**Protein levels across human pancreatic cancer cell lines and immortalized ductal HPDE cells [1-313 of 626]**

Whole-cell lysates of seven human pancreatic cancer cell lines and the immortalized pancreatic ductal epithelial line HPDE were measured by label-free mass spectrometry. The cancer lines differ in differentiation, from epithelial, mucin-producing lines to more mesenchymal ones. HPDE is a non-tumour ductal line that was grown in a supplemented keratinocyte medium, not the serum-containing media used for the cancer lines.

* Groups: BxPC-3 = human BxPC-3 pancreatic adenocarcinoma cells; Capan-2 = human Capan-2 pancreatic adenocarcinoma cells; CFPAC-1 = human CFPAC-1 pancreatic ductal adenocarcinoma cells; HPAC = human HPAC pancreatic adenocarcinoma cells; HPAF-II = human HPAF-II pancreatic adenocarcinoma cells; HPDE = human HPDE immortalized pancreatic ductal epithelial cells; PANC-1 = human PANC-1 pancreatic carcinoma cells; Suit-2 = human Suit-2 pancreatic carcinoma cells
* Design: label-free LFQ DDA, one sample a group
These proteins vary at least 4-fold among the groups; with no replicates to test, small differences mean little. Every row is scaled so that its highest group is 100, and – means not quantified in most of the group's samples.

gene_name,protein,BxPC-3,Capan-2,CFPAC-1,HPAC,HPAF-II,HPDE,PANC-1,Suit-2
VIM,Vimentin,<1,<1,27,<1,<1,<1,100,57
KRT8,"Keratin, type II cytoskeletal 8",15,88,71,62,100,13,57,43
ACTN4,Alpha-actinin-4,26,28,38,55,30,25,100,17
MYH9,Myosin-9,51,25,55,100,37,54,50,19
KRT18,"Keratin, type I cytoskeletal 18",18,99,55,83,100,22,53,46
TGM2,Protein-glutamine gamma-glutamyltransferase 2,11,100,82,27,1,<1,2,<1
FLNB,Filamin-B,39,50,23,100,37,27,26,39
KRT19,"Keratin, type I cytoskeletal 19",27,54,96,74,100,37,46,12
FLNA,Filamin-A,67,17,56,36,39,100,39,35
S100A2,Protein S100-A2,100,<1,–,<1,–,21,–,<1
PDIA3,Protein disulfide-isomerase A3,78,36,100,45,45,39,44,21
P4HB,Protein disulfide-isomerase,72,37,100,53,54,36,47,24
ANXA1,Annexin A1,74,68,56,77,100,75,19,24
G6PD,Glucose-6-phosphate 1-dehydrogenase,45,6,19,13,13,24,100,5
LGALS1,Galectin-1,37,15,14,73,17,39,100,16
SFN,14-3-3 protein sigma,75,27,7,24,7,100,5,2
ANXA4,Annexin A4,6,12,100,6,98,7,12,39
EZR,Ezrin,24,41,71,100,72,28,29,44
HSPB1,Heat shock protein beta-1,28,49,14,29,100,81,37,20
TMSB10,Thymosin beta-10,15,21,31,24,62,100,19,20
SLC25A5,ADP/ATP translocase 2,100,48,45,25,62,40,42,51
PDIA4,Protein disulfide-isomerase A4,72,63,100,45,40,25,50,35
S100A6,Protein S100-A6,13,98,100,31,72,28,47,30
SERPINB5,Serpin B5,30,20,17,25,94,100,–,–
AGR2,Anterior gradient protein 2 homolog,–,<1,100,17,55,–,3,2
TAGLN2,Transgelin-2,29,26,100,39,55,28,30,15
TXN,Thioredoxin,89,45,27,100,68,39,28,23
S100A4,Protein S100-A4,–,24,–,100,<1,–,28,59
ERO1A,ERO1-like protein alpha,16,25,67,12,100,10,3,2
VCL,Vinculin,38,39,47,50,36,25,98,100
ALDH1A3,Retinaldehyde dehydrogenase 3,35,12,73,100,34,9,10,16
MVP,Major vault protein,11,36,45,15,100,9,25,4
MYOF,Myoferlin,40,79,100,92,65,3,61,79
CTSD,Cathepsin D,22,79,22,70,31,22,100,14
YWHAQ,14-3-3 protein theta,18,29,39,34,36,37,100,35
PYGB,"Glycogen phosphorylase, brain form",29,9,100,35,41,100,71,72
FSCN1,Fascin,87,5,23,34,37,100,81,32
SLC3A2,Amino acid transporter heavy chain SLC3A2,36,13,4,10,17,100,18,26
PLOD2,"Procollagen-lysine,2-oxoglutarate 5-dioxygenase 2",6,–,–,–,–,–,100,–
S100A11,Protein S100-A11,41,88,100,49,69,50,35,24
HMGCS1,"Hydroxymethylglutaryl-CoA synthase, cytoplasmic",2,7,3,100,2,29,–,–
PSAP,Prosaposin,–,36,49,44,22,19,100,21
CAPG,Macrophage-capping protein,12,55,34,14,100,22,13,8
DPYSL3,Dihydropyrimidinase-related protein 3,–,2,18,40,2,<1,2,100
RPL6,Large ribosomal subunit protein eL6,52,72,65,64,22,100,88,86
MYL12A/MYL12B,Myosin regulatory light chain 12A,46,28,51,100,42,44,57,22
LIMA1,LIM domain and actin-binding protein 1,26,32,21,11,100,46,14,11
CD44,CD44 antigen,28,1,12,7,5,14,100,79
PDIA6,Protein disulfide-isomerase A6,19,52,100,53,50,46,42,38
NAMPT,Nicotinamide phosphoribosyltransferase,30,16,100,26,36,14,12,13
ITGB1,Integrin beta-1,68,55,100,42,54,21,38,31
SERPINH1,Serpin H1,100,61,47,38,37,58,17,25
ALDH3A1,"Aldehyde dehydrogenase, dimeric NADP-preferring",100,14,3,2,18,–,–,5
UGDH,UDP-glucose 6-dehydrogenase,15,22,54,15,100,12,56,32
ALDH2,"Aldehyde dehydrogenase, mitochondrial",–,2,41,–,100,1,–,11
LCN2,Neutrophil gelatinase-associated lipocalin,–,14,100,–,2,–,–,–
TARS1,"Threonine--tRNA ligase 1, cytoplasmic",65,28,24,100,42,44,47,32
RBP1,Retinol-binding protein 1,–,4,37,–,100,–,–,–
RPL7A,Large ribosomal subunit protein eL8,37,79,69,80,21,100,93,89
LGALS3,Galectin-3,10,43,100,27,100,26,17,11
NAP1L1,Nucleosome assembly protein 1-like 1,23,22,14,60,17,37,100,49
DPYSL2,Dihydropyrimidinase-related protein 2,–,30,23,81,35,15,43,100
TIMM50,Mitochondrial import inner membrane translocase subunit TIM50,4,2,<1,2,2,6,100,3
PLS3,Plastin-3,91,36,43,25,44,100,77,30
DSP,Desmoplakin,79,36,25,33,53,100,–,–
CRABP2,Cellular retinoic acid-binding protein 2,11,47,46,–,31,13,100,–
PSME1,Proteasome activator complex subunit 1,28,55,99,74,100,21,34,53
PFKP,"ATP-dependent 6-phosphofructokinase, platelet type",21,72,100,59,69,21,77,43
S100P,Protein S100-P,–,–,22,–,100,–,–,–
CMPK1,UMP-CMP kinase,14,10,100,22,31,13,12,15
SQOR,"Sulfide:quinone oxidoreductase, mitochondrial",35,13,100,20,32,46,35,3
HSPH1,Heat shock protein 105 kDa,59,100,12,38,50,28,60,89
SERPINB2,Plasminogen activator inhibitor 2,73,–,–,14,–,100,–,–
CD55,Complement decay-accelerating factor,17,–,17,4,100,–,–,–
DSTN,Destrin,50,58,61,22,48,50,100,20
SERPINB1,Leukocyte elastase inhibitor,29,68,60,20,100,–,9,11
LAMB3,Laminin subunit beta-3,4,6,22,14,4,100,–,–
MYH14,Myosin-14,5,51,13,48,100,6,–,<1
FABP5,Fatty acid-binding protein 5,59,18,28,51,20,100,24,43
NQO1,NAD(P)H dehydrogenase [quinone] 1,56,100,74,14,48,21,–,–
RNH1,Ribonuclease inhibitor,48,61,23,33,32,41,100,43
LASP1,LIM and SH3 domain protein 1,22,40,100,17,25,23,22,33
AKR1C3,Aldo-keto reductase family 1 member C3,8,–,59,4,100,3,–,14
ATP2A2,Sarcoplasmic/endoplasmic reticulum calcium ATPase 2,33,22,98,27,100,19,21,39
ECH1,"Delta(3,5)-Delta(2,4)-dienoyl-CoA isomerase, mitochondrial",5,15,19,28,15,14,100,8
MTAP,S-methyl-5'-thioadenosine phosphorylase,–,4,2,27,100,20,–,43
CBR1,Carbonyl reductase [NADPH] 1,19,33,55,9,100,54,8,56
CTNNA1,Catenin alpha-1,81,83,89,85,100,55,29,18
HLA-A,"HLA class I histocompatibility antigen, A alpha chain",16,38,100,33,27,27,77,56
AHNAK2,Protein AHNAK2,16,14,31,10,29,100,84,34
IDH1,Isocitrate dehydrogenase [NADP] cytoplasmic,33,68,90,65,100,31,32,20
RRBP1,Ribosome-binding protein 1,39,37,93,32,100,58,16,17
RPL8,Large ribosomal subunit protein uL2,27,63,40,75,17,100,68,77
STAT1,Signal transducer and activator of transcription 1-alpha/beta,20,25,17,49,100,41,21,11
LTA4H,Leukotriene A-4 hydrolase,22,34,77,67,100,40,38,36
TUBB3,Tubulin beta-3 chain,17,14,26,23,100,16,70,15
LAMC2,Laminin subunit gamma-2,12,13,40,33,11,100,–,–
TUBB6,Tubulin beta-6 chain,10,7,2,–,15,100,19,13
CRIP1,Cysteine-rich protein 1,–,74,100,31,61,–,95,8
WARS1,"Tryptophan--tRNA ligase, cytoplasmic",44,35,96,56,100,42,22,47
ARHGDIB,Rho GDP-dissociation inhibitor 2,50,32,18,100,–,21,–,18
STMN1,Stathmin,53,75,88,100,16,39,88,35
TACSTD2,Tumor-associated calcium signal transducer 2,100,95,18,74,32,24,–,–
TPM1,Tropomyosin alpha-1 chain,10,–,100,27,8,27,23,18
CTSB,Cathepsin B,–,44,45,27,100,19,25,18
NNMT,Nicotinamide N-methyltransferase,–,5,100,–,–,–,–,6
IPO5,Importin-5,44,58,23,75,7,81,53,100
KTN1,Kinectin,60,39,89,37,100,6,32,43
NANS,N-acetylneuraminate-9-phosphate synthase,21,8,42,30,100,23,15,23
CKAP4,Cytoskeleton-associated protein 4,30,–,100,27,57,53,22,27
CSRP1,Cysteine and glycine-rich protein 1,100,18,45,35,22,41,50,6
COMT,Catechol O-methyltransferase,9,22,24,44,100,19,2,5
PSME2,Proteasome activator complex subunit 2,24,46,78,48,100,23,32,43
B2M,Beta-2-microglobulin,39,63,100,28,37,18,55,33
S100A14,Protein S100-A14,25,10,14,9,31,100,–,–
STAT3,Signal transducer and activator of transcription 3,10,8,12,16,4,7,100,11
S100A16,Protein S100-A16,32,29,48,32,40,100,–,15
EPPK1,Epiplakin,100,–,3,11,2,18,–,–
IDH2,"Isocitrate dehydrogenase [NADP], mitochondrial",7,25,100,26,55,6,52,23
ASPH,Aspartyl/asparaginyl beta-hydroxylase,11,18,100,10,93,–,3,7
SLC7A5,Large neutral amino acids transporter small subunit 1,29,12,6,6,14,100,19,36
THBS1,Thrombospondin-1,13,9,–,47,–,100,–,8
POP1,Ribonucleases P/MRP protein subunit POP1,52,20,–,67,39,50,–,100
FDPS,Farnesyl pyrophosphate synthase,29,100,75,60,41,41,24,3
CAPN1,Calpain-1 catalytic subunit,81,82,61,71,100,47,59,24
PDLIM5,PDZ and LIM domain protein 5,18,32,100,89,53,46,6,5
CTPS1,CTP synthase 1,31,23,23,45,20,47,100,33
SUPT5H,Transcription elongation factor SPT5,6,7,4,8,5,5,100,2
ARRB1,Beta-arrestin-1,–,10,9,–,5,–,7,100
GSR,"Glutathione reductase, mitochondrial",35,22,51,27,100,29,7,21
LGALS3BP,Galectin-3-binding protein,21,51,53,72,100,18,11,7
ACAT1,"Acetyl-CoA acetyltransferase, mitochondrial",5,63,21,30,21,42,72,100
PNP,Purine nucleoside phosphorylase,49,28,52,51,100,53,16,29
JUP,Junction plakoglobin,84,73,89,53,100,60,10,–
A6NN80,,–,–,23,–,–,–,46,100
FBL,rRNA 2'-O-methyltransferase fibrillarin,42,35,25,45,44,61,100,49
CEACAM5,Cell adhesion molecule CEACAM5,–,–,11,47,100,–,–,–
NCEH1,Neutral cholesterol ester hydrolase 1,17,100,43,23,36,–,8,49
NUDC,Nuclear migration protein nudC,99,56,28,66,23,95,100,52
PRPS1,Ribose-phosphate pyrophosphokinase 1,52,23,17,25,27,29,100,40
ACSL5,Long-chain-fatty-acid--CoA ligase 5,–,11,100,–,79,–,–,7
BLVRB,Flavin reductase (NADPH),9,64,85,39,100,25,17,15
SQSTM1,Sequestosome-1,56,62,26,28,20,56,100,30
IPO7,Importin-7,43,76,23,46,28,44,100,49
ITGA2,Integrin alpha-2,87,27,22,100,81,5,44,–
MT2A/MT1M/MT1G,Metallothionein-2,35,46,100,–,–,57,19,–
ALDH1A1,Aldehyde dehydrogenase 1A1,–,–,100,–,<1,–,–,–
DHRS9,Dehydrogenase/reductase SDR family member 9,–,–,4,–,100,–,–,–
EPB41L1,Band 4.1-like protein 1,7,22,23,13,100,–,–,12
LAMA3,Laminin subunit alpha-3,4,9,23,23,4,100,–,–
PRDX2,Peroxiredoxin-2,100,31,47,63,68,72,17,49
NSUN2,RNA cytosine C(5)-methyltransferase NSUN2,55,38,14,100,44,41,41,35
CRIP2,Cysteine-rich protein 2,–,–,100,–,9,16,28,–
CAVIN1,Caveolae-associated protein 1,47,–,–,44,–,33,100,17
FAM3C,Protein FAM3C,37,100,45,31,68,–,–,17
HLA-DRA,"HLA class II histocompatibility antigen, DR alpha chain",–,7,100,–,–,–,–,–
CTNNB1,Catenin beta-1,60,100,38,68,88,42,6,–
CDK1,Cyclin-dependent kinase 1,49,100,24,65,27,36,58,57
CORO1B,Coronin-1B,48,68,42,44,100,25,50,42
RPS6,Small ribosomal subunit protein eS6,28,40,27,37,17,100,59,53
PPL,Periplakin,65,55,46,28,100,4,13,–
CAPN2,Calpain-2 catalytic subunit,59,67,100,94,76,49,58,16
CDKN2A,Cyclin-dependent kinase inhibitor 2A,–,2,–,–,1,100,–,–
ZYX,Zyxin,80,25,42,67,34,100,55,32
AKAP12,A-kinase anchor protein 12,36,100,3,38,13,–,81,22
CNDP2,Cytosolic non-specific dipeptidase,33,40,52,49,98,62,100,22
PSAT1,Phosphoserine aminotransferase,45,20,28,60,38,91,84,100
CSTB,Cystatin-B,24,43,100,58,82,33,19,14
ECHS1,"Enoyl-CoA hydratase, mitochondrial",19,60,100,46,62,37,60,58
GDI1,Rab GDP dissociation inhibitor alpha,38,12,30,23,44,26,100,21
H1-2,Histone H1.2,14,68,80,52,21,76,100,75
PGM1,Phosphoglucomutase-1,51,50,100,57,38,10,55,20
TJP2,Tight junction protein 2,19,76,46,100,59,31,11,24
PHGDH,D-3-phosphoglycerate dehydrogenase,42,–,29,69,13,48,37,100
TXNRD1,"Thioredoxin reductase 1, cytoplasmic",6,37,43,33,100,22,68,45
CHORDC1,Cysteine and histidine-rich domain-containing protein 1,100,34,6,23,30,22,91,80
EPCAM,Epithelial cell adhesion molecule,23,85,35,65,100,20,–,14
AKR1B1,Aldo-keto reductase family 1 member B1,57,100,20,82,48,32,33,38
LGMN,Legumain,2,–,–,5,100,2,–,3
PLS1,Plastin-1,–,19,100,22,84,–,7,24
ALCAM,CD166 antigen,43,–,100,65,24,15,3,12
OAT,"Ornithine aminotransferase, mitochondrial",39,2,19,22,19,48,87,100
EGFR,Epidermal growth factor receptor,48,36,16,41,59,100,56,51
SERPINB6,Serpin B6,19,27,71,28,100,8,48,16
TJP1,Tight junction protein 1,76,35,66,100,50,48,25,30
SLC2A1,"Solute carrier family 2, facilitated glucose transporter member 1",41,100,43,88,51,20,5,15
EIF4G2,Eukaryotic translation initiation factor 4 gamma 2,38,51,20,37,32,42,100,39
ANXA8L1,Annexin A8-like protein 1,89,–,–,4,–,100,–,–
PLAT,Tissue-type plasminogen activator,–,20,28,100,–,–,–,–
RPL35,Large ribosomal subunit protein uL29,34,64,51,66,19,100,79,81
EPHX1,Epoxide hydrolase 1,5,100,60,16,95,2,9,16
KRT20,"Keratin, type I cytoskeletal 20",–,–,1,–,100,–,–,–
MCM4,DNA replication licensing factor MCM4,44,93,10,100,55,62,69,74
PXN,Paxillin,41,21,50,28,44,51,100,34
BAG3,BAG family molecular chaperone regulator 3,33,4,5,8,3,49,100,22
ACAT2,"Acetyl-CoA acetyltransferase, cytosolic",19,30,32,75,46,100,54,29
ASS1,Argininosuccinate synthase,2,2,26,7,100,2,–,9
RPL24,Large ribosomal subunit protein eL24,28,74,39,76,13,100,90,67
SLC25A3,Solute carrier family 25 member 3,17,33,82,79,100,39,59,76
CRYZ,Quinone oxidoreductase,22,21,100,11,38,22,27,57
MAP2K1,Dual specificity mitogen-activated protein kinase kinase 1,100,53,57,50,49,50,53,25
CLTA,Clathrin light chain A,38,43,43,80,25,29,65,100
PDLIM7,PDZ and LIM domain protein 7,60,30,73,100,55,70,16,20
ASL,Argininosuccinate lyase,–,9,26,–,100,4,6,4
TOP1,DNA topoisomerase 1,62,29,29,16,100,51,14,16
LMAN1,Protein ERGIC-53,72,41,100,76,54,40,21,31
GLG1,Golgi apparatus protein 1,24,35,37,33,100,23,–,30
ACSL3,Fatty acid CoA ligase Acsl3,67,42,100,64,38,48,5,25
OCIAD2,OCIA domain-containing protein 2,39,43,53,100,33,39,–,12
NT5E,5'-nucleotidase,86,100,31,48,41,8,24,37
CARS1,"Cysteine--tRNA ligase, cytoplasmic",8,23,5,–,13,16,100,9
DST,Dystonin,3,–,2,–,–,100,–,–
PGLS,6-phosphogluconolactonase,16,100,57,20,37,22,19,22
RPL14,Large ribosomal subunit protein eL14,20,67,44,58,9,95,100,59
NDRG1,Protein NDRG1,51,7,–,–,24,100,–,4
ADH5,Alcohol dehydrogenase class-3,24,50,85,94,74,100,68,55
ITGAV,Integrin alpha-V,7,100,43,66,27,4,53,26
POR,NADPH--cytochrome P450 reductase,4,32,36,7,100,9,9,10
TNS3,Tensin-3,2,3,9,5,3,–,100,79
EPB41L2,Band 4.1-like protein 2,36,29,11,17,8,16,100,65
MX1,Interferon-induced GTP-binding protein Mx1,–,11,13,47,100,55,–,–
F3,Tissue factor,100,9,14,66,71,53,–,–
TRIM29,Tripartite motif-containing protein 29,47,13,–,5,–,100,–,–
ACACA,Acetyl-CoA carboxylase 1,13,8,9,16,–,24,15,100
ADK,Adenosine kinase,25,67,100,55,17,40,39,37
MANF,Mesencephalic astrocyte-derived neurotrophic factor,40,100,54,54,33,27,23,41
RBM3,RNA-binding protein 3,35,73,28,49,44,11,100,53
UPP1,Uridine phosphorylase 1,59,–,–,–,–,100,36,21
TUBA4A,Tubulin alpha-4A chain,60,37,28,49,56,100,5,32
MYO1B,Unconventional myosin-Ib,100,–,59,27,–,93,27,11
HMGB3,High mobility group protein B3,24,5,29,7,23,100,73,17
PEG10,Retrotransposon-derived protein PEG10,–,–,15,100,–,5,–,4
APRT,Adenine phosphoribosyltransferase,39,75,58,24,100,74,64,34
ISG15,Ubiquitin-like protein ISG15,48,31,25,100,67,50,27,12
RPL36AL/RPL36A,Ribosomal protein eL42-like,–,67,57,77,25,90,90,100
CAT,Catalase,20,9,–,25,26,–,100,17
SPATS2L,SPATS2-like protein,35,7,57,57,68,17,52,100
S100A13,Protein S100-A13,56,75,78,94,100,18,30,49
ERP29,Endoplasmic reticulum resident protein 29,16,70,100,64,76,49,47,34
SORD,Sorbitol dehydrogenase,100,21,56,51,49,68,16,27
ALDH7A1,Alpha-aminoadipic semialdehyde dehydrogenase,29,41,73,100,20,86,7,38
SLK,STE20-like serine/threonine-protein kinase,32,100,30,37,27,32,8,73
VAPA,Vesicle-associated membrane protein-associated protein A,78,46,32,16,100,61,50,54
ACADVL,"Very long-chain specific acyl-CoA dehydrogenase, mitochondrial",15,84,26,100,84,18,16,38
FKBP5,Peptidyl-prolyl cis-trans isomerase FKBP5,–,–,–,–,3,100,3,15
TOMM34,Mitochondrial import receptor subunit TOM34,100,16,12,14,42,29,10,36
PDXK,Pyridoxal kinase,17,75,100,78,99,41,23,90
INF2,Inverted formin-2,33,78,100,44,73,20,36,38
CDH1,Cadherin-1,54,100,23,75,100,50,–,–
ESYT1,Extended synaptotagmin-1,57,61,49,100,82,17,36,85
H1-5,Histone H1.5,12,32,70,24,13,44,100,42
TCEA1,Transcription elongation factor A protein 1,20,37,59,58,38,51,50,100
ACO1,Cytoplasmic aconitate hydratase,43,2,100,52,5,24,23,20
NNT,"NAD(P) transhydrogenase, mitochondrial",27,15,49,100,15,–,14,47
FERMT1,Fermitin family homolog 1,13,31,2,9,100,24,–,–
PYGL,"Glycogen phosphorylase, liver form",92,11,19,–,–,100,7,34
RAB10,Ras-related protein Rab-10,–,19,49,41,100,44,50,46
CLIC4,Chloride intracellular channel protein 4,23,100,82,79,14,64,95,83
NPC2,NPC intracellular cholesterol transporter 2,22,79,35,100,20,58,25,–
MAP1B,Microtubule-associated protein 1B,–,–,100,4,–,–,22,6
FDFT1,Squalene synthase,2,16,50,69,62,100,–,–
DLST,"Dihydrolipoyllysine-residue succinyltransferase component of 2-oxoglutarate dehydrogenase complex, mitochondrial",83,65,100,57,99,42,10,40
GPRC5A,Retinoic acid-induced protein 3,13,56,23,100,47,–,31,21
EMD,Emerin,100,10,20,8,27,40,62,37
NAP1L4,Nucleosome assembly protein 1-like 4,44,84,31,44,23,38,100,47
EFHD2,EF-hand domain-containing protein D2,45,50,100,40,78,23,37,23
TWF2,Twinfilin-2,23,44,46,100,36,12,25,30
ALPP,"Alkaline phosphatase, placental type",–,16,–,100,–,–,–,–
HSPG2,Basement membrane-specific heparan sulfate proteoglycan core protein,–,4,100,4,–,–,–,–
ZNF185,Zinc finger protein 185,100,19,81,18,44,24,–,–
DNM2,Dynamin-2,32,17,25,33,100,28,24,27
SUGT1,Protein SGT1 homolog,43,100,29,48,57,15,48,78
ACAA2,"3-ketoacyl-CoA thiolase, mitochondrial",29,19,29,100,86,27,50,46
TNKS1BP1,182 kDa tankyrase-1-binding protein,70,21,74,52,42,100,6,8
GRHPR,Glyoxylate reductase/hydroxypyruvate reductase,34,20,20,51,26,27,100,28
GSTM3,Glutathione S-transferase Mu 3,30,–,100,–,15,7,36,27
ARHGAP1,Rho GTPase-activating protein 1,39,36,68,37,100,42,18,22
PAPSS2,Bifunctional 3'-phosphoadenosine 5'-phosphosulfate synthase 2,–,–,41,13,–,–,–,100
KPNA2,Importin subunit alpha-1,100,48,5,98,36,82,88,93
EML4,Echinoderm microtubule-associated protein-like 4,16,42,100,11,44,14,47,99
PKP3,Plakophilin-3,79,100,31,31,68,64,–,6
SLC25A24,Mitochondrial adenyl nucleotide antiporter SLC25A24,67,22,67,65,100,19,–,25
CBX5,Chromobox protein homolog 5,42,100,23,16,34,29,54,61
CYB5R3,NADH-cytochrome b5 reductase 3,29,20,100,67,47,16,14,39
CCN1,CCN family member 1,31,–,20,–,–,40,100,–
ITPR3,"Inositol 1,4,5-trisphosphate-gated calcium channel ITPR3",5,2,100,8,73,3,–,–
MYH10,Myosin-10,–,6,15,5,–,84,3,100
UGGT1,UDP-glucose:glycoprotein glucosyltransferase 1,35,50,100,55,64,29,30,23
EEF1A2,Elongation factor 1-alpha 2,–,60,100,22,24,–,87,10
ATXN10,Ataxin-10,28,24,30,59,27,27,26,100
CPNE1,Copine-1,100,28,43,23,37,44,28,18
RSL1D1,Ribosomal L1 domain-containing protein 1,51,47,31,49,10,100,79,99
KYNU,Kynureninase,23,–,100,–,3,–,–,–
MISP,Mitotic interactor and substrate of PLK1,6,14,–,100,85,23,–,35
COL17A1,Collagen alpha-1(XVII) chain,76,–,–,–,20,100,–,–
ANXA10,Annexin A10,–,–,68,8,100,–,–,–
TMX1,Thioredoxin-related transmembrane protein 1,66,67,100,40,68,30,9,45
NHERF1,Na(+)/H(+) exchange regulatory cofactor NHE-RF1,100,49,53,66,100,6,48,66
GLS,"Glutaminase kidney isoform, mitochondrial",38,39,16,40,100,24,47,47
ASNS,Asparagine synthetase [glutamine-hydrolyzing],9,17,66,25,66,94,83,100
TNC,Tenascin,–,23,100,5,–,–,–,–
CYB5B,Cytochrome b5 type B,43,23,57,28,100,14,42,91
CKMT1A,"Creatine kinase U-type, mitochondrial",59,5,–,14,19,100,–,–
PICALM,Phosphatidylinositol-binding clathrin assembly protein,30,44,100,36,32,21,30,47
HLA-C,"HLA class I histocompatibility antigen, C alpha chain",7,–,100,28,16,13,–,–
XPNPEP1,Xaa-Pro aminopeptidase 1,15,49,100,39,72,29,19,41
GPD2,"Glycerol-3-phosphate dehydrogenase, mitochondrial",39,36,21,38,100,46,4,31
CHMP4B,Charged multivesicular body protein 4b,60,46,100,51,72,38,20,32
INPP4B,Inositol polyphosphate 4-phosphatase type II,–,89,100,64,32,–,–,4
CDA,Cytidine deaminase,10,100,27,–,35,17,–,–
MCRIP1,Mapk-regulated corepressor-interacting protein 1,–,–,–,–,–,23,100,24
SRPK1,SRSF protein kinase 1,68,15,17,31,47,57,35,100
PCK2,"Phosphoenolpyruvate carboxykinase [GTP], mitochondrial",–,8,15,21,100,10,10,23

Vimentin is highest in PANC-1 and Suit-2 and close to zero in BxPC-3, Capan-2, HPAC, HPAF-II and HPDE, which separates the more mesenchymal lines from the epithelial ones. The secretory-pathway protein AGR2 peaks in CFPAC-1 and is also high in HPAF-II. Differences between HPDE and the cancer lines may partly reflect its different culture medium.